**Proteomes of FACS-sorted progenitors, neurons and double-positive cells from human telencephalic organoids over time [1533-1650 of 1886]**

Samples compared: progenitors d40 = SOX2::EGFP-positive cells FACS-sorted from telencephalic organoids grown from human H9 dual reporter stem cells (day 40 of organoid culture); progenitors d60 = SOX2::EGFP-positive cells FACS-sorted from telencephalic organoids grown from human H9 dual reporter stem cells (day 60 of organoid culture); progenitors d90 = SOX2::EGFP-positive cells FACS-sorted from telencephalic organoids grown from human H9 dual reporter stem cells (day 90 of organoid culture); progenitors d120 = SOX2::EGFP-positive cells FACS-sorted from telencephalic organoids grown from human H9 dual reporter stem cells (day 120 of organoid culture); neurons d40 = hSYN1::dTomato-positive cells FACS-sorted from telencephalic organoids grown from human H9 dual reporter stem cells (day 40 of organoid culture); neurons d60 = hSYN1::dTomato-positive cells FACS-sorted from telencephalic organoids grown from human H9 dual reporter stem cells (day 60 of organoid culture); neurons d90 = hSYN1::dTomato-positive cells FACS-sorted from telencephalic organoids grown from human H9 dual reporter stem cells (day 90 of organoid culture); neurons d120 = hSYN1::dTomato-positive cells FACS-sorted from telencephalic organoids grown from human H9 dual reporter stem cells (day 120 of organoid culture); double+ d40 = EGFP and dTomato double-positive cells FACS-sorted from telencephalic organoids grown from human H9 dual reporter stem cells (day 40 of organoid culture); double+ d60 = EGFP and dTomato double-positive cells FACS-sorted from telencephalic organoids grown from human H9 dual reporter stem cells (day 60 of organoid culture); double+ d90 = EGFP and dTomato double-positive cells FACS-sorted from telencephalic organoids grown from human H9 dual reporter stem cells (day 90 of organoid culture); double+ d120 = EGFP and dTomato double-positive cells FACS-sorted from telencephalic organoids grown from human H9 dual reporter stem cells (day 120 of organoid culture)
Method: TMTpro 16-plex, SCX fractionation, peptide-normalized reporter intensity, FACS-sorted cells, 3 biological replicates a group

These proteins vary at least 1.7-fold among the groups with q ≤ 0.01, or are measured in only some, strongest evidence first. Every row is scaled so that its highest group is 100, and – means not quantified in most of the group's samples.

symbol	progenitors d40	progenitors d60	progenitors d90	progenitors d120	neurons d40	neurons d60	neurons d90	neurons d120	double+ d40	double+ d60	double+ d90	double+ d120
FNTB	100	74	66	56	62	52	57	51	67	55	63	58
REEP5	41	90	73	90	96	90	66	93	81	91	85	100
NSMCE3	100	89	90	89	57	65	69	68	65	72	77	73
YIF1B	33	64	59	64	100	79	56	75	79	72	61	67
AKAP1	79	72	60	57	75	100	100	82	75	75	70	62
NAPRT	89	78	90	91	55	78	84	84	69	87	97	100
EDIL3	48	55	50	41	50	40	50	55	56	66	100	61
TLE3	78	61	93	95	56	72	100	85	58	61	73	79
PGK2	65	57	82	83	64	53	72	100	62	51	68	69
SPIN2B	48	73	63	65	91	100	76	76	75	83	56	61
BLVRB	55	63	90	82	63	59	68	100	58	71	91	84
TELO2	100	61	63	71	56	52	54	52	62	56	66	69
PIP4P1	75	67	56	57	91	100	100	88	79	73	67	72
H2AC21	32	98	79	100	76	75	45	90	73	81	55	82
MDM1	100	99	73	62	57	67	68	71	60	69	68	61
FKBP1A	41	70	53	58	100	87	58	74	82	72	51	55
MAVS	100	62	59	58	41	55	66	53	48	65	69	65
PTGFRN	86	91	92	86	55	64	84	97	60	75	100	97
PODXL	100	86	72	58	63	49	56	60	72	64	64	62
NDUFB4	53	78	56	66	86	100	69	65	77	85	59	60
ARPC1B	97	78	100	82	64	57	65	87	60	66	89	86
PIK3R2	47	78	65	67	97	100	84	83	88	90	75	78
RAP1B	99	100	77	68	51	58	56	66	61	73	76	73
PLCB1	51	55	52	53	59	57	64	100	62	62	57	51
RC3H2	48	46	55	64	100	78	76	71	76	65	61	68
CENPC	84	92	96	100	57	56	62	68	63	76	79	85
EIF5A	100	41	45	42	41	44	56	37	41	43	55	45
CAPG	76	100	74	80	45	59	59	76	54	83	85	71
SELENOK	100	37	58	44	35	44	73	39	41	52	77	52
KRI1	91	97	100	93	51	72	73	69	69	84	89	78
ARMCX1	67	64	58	57	95	89	100	96	78	75	73	71
SIPA1L1	64	50	68	79	62	82	80	84	67	70	82	100
ARFIP1	100	79	84	84	55	56	63	74	69	67	81	81
APAF1	66	84	88	100	73	66	56	60	80	72	77	96
AP3M2	69	55	64	68	87	93	100	100	87	74	88	86
KIAA1143	83	100	85	87	59	70	66	57	56	70	73	70
VEZF1	89	100	96	95	69	60	57	80	71	73	71	85
MT-CO2	89	43	60	74	64	50	86	81	66	61	100	89
TTL	57	71	74	88	92	87	86	92	91	87	89	100
MTAP	65	82	90	100	75	59	54	66	84	76	79	85
ATP5ME	60	70	58	62	88	100	85	78	71	80	67	66
CBLB	53	54	59	65	83	82	98	79	100	87	67	65
EPB41L5	72	100	86	81	65	51	41	60	76	63	69	80
MTIF3	50	69	53	60	84	100	82	73	69	74	59	64
ZW10	91	100	81	84	68	73	58	57	78	77	77	78
PIN4	70	88	81	91	82	68	54	71	100	80	65	74
ELMO1	49	67	64	100	65	48	55	80	70	59	77	84
CACNB3	54	60	75	78	93	84	100	99	89	91	86	83
CTBS	73	55	74	68	58	64	83	85	53	54	94	100
LSM11	55	59	58	53	76	98	100	72	60	65	62	55
NUCKS1	100	74	67	60	66	63	69	59	62	56	59	57
TOMM22	88	61	54	51	48	70	100	59	53	57	61	58
DPM1	100	69	70	67	57	59	70	66	62	67	74	68
TDRD7	53	69	81	81	68	80	100	92	65	83	86	83
MBOAT7	100	63	70	59	63	50	72	58	61	60	81	68
ARNT	100	83	77	82	67	57	53	59	78	72	82	78
DAPK3	100	81	78	71	83	76	64	57	96	75	80	76
SLC25A1	68	87	61	57	70	100	82	70	70	86	65	57
EPDR1	71	68	64	59	50	70	71	70	55	79	100	91
KBTBD2	61	59	62	57	57	92	100	73	58	89	72	62
KLHL14	83	93	75	64	70	87	100	49	78	77	70	53
VMA12	51	63	70	68	100	90	76	74	83	79	77	74
RIPOR1	57	63	65	69	76	100	82	71	85	83	71	74
COX20	51	64	78	85	81	100	97	86	74	81	86	91
CECR2	100	66	60	53	46	49	48	45	81	87	60	48
SLC9A7	90	63	62	40	70	65	94	100	52	60	70	67
ARHGAP23	47	64	64	68	96	100	88	96	86	79	76	81
POLE4	95	100	76	78	72	80	55	44	79	70	57	61
CLCN6	71	57	58	61	80	95	95	100	90	85	90	88
MGST3	58	63	60	57	74	100	98	87	64	74	79	73
SLC12A9	61	55	59	67	67	88	79	86	68	75	83	100
MT-ATP8	36	57	52	48	95	74	61	55	72	100	56	55
XKR7	44	61	66	72	100	88	78	91	90	78	77	71
GFPT1	100	86	77	66	58	72	75	57	67	75	80	69
SELENON	100	86	84	91	62	53	56	69	69	78	93	84
ADAM17	100	78	92	95	68	47	56	72	80	75	93	92
FKBP5	84	76	97	95	100	64	50	64	92	83	67	72
PDLIM7	100	88	79	80	55	51	47	77	59	70	63	57
ACTR3B	72	100	73	59	53	70	86	70	58	84	76	60
ZYX	79	94	81	67	57	67	76	76	65	91	100	81
ZNF280C	100	78	73	75	67	57	58	64	72	68	66	65
PCLO	64	46	67	63	100	87	92	87	91	87	75	58
UBN2	100	82	81	82	99	74	60	57	94	77	70	71
PNMA8B	72	44	46	49	100	95	68	64	69	57	60	57
KCTD12	63	40	47	66	64	88	70	100	61	50	48	65
NOL4L	100	50	50	41	80	64	85	63	70	59	63	49
SP2	61	76	77	100	50	45	48	58	50	52	66	91
TCF12	85	73	92	100	53	60	81	93	63	76	80	92
GSDME	78	53	71	73	79	89	90	100	77	62	86	94
RSU1	100	95	70	70	54	54	60	64	61	72	80	74
NFS1	52	61	59	59	81	100	79	62	61	69	66	60
LPIN2	53	66	74	81	77	100	91	74	69	81	93	98
NDUFAF3	86	52	60	48	61	76	100	80	51	66	71	57
H1-6	57	62	85	100	57	59	76	82	58	55	67	86
NCBP2AS2	49	42	55	42	46	80	100	54	49	56	56	49
HDDC2	100	53	66	60	49	49	66	56	56	55	70	63
PKP4	100	98	86	88	63	46	54	56	65	76	62	65
PGK1	68	59	88	84	70	57	69	100	64	58	74	68
SQLE	87	78	73	57	69	100	92	54	88	80	67	55
ACSF2	100	75	82	79	59	63	63	56	61	80	93	88
SELENOO	84	98	91	100	58	61	57	69	69	82	80	83
ABCB8	55	49	49	49	55	87	100	67	53	66	58	56
ASPSCR1	100	70	72	73	54	58	69	60	61	67	77	77
FAM162A	47	57	72	63	63	61	83	100	70	63	52	47
MARS2	53	70	62	70	82	100	74	68	76	85	65	68
TMTC4	56	66	74	90	100	69	59	75	88	77	70	84
PWP2	100	72	67	63	55	66	72	60	56	65	66	59
NOP9	100	65	64	68	51	56	63	59	53	61	65	66
MARK3	55	62	66	73	100	91	69	99	94	78	70	84
ACAP2	100	68	82	76	37	32	42	56	39	53	84	73
PCBD2	41	73	79	100	59	52	53	64	77	79	75	86
SPOUT1	92	100	99	95	60	64	57	56	64	80	69	71
COX6C	51	67	64	100	99	64	57	88	97	66	62	76
RAD21	100	76	74	76	54	55	66	60	54	63	72	72
KCTD6	96	76	86	73	47	66	79	79	70	100	93	76
PITRM1	55	77	66	69	88	100	80	78	78	81	68	69
VHL	37	52	68	71	83	90	85	72	100	83	90	74
TUBG1	71	94	93	100	53	59	46	61	75	70	78	80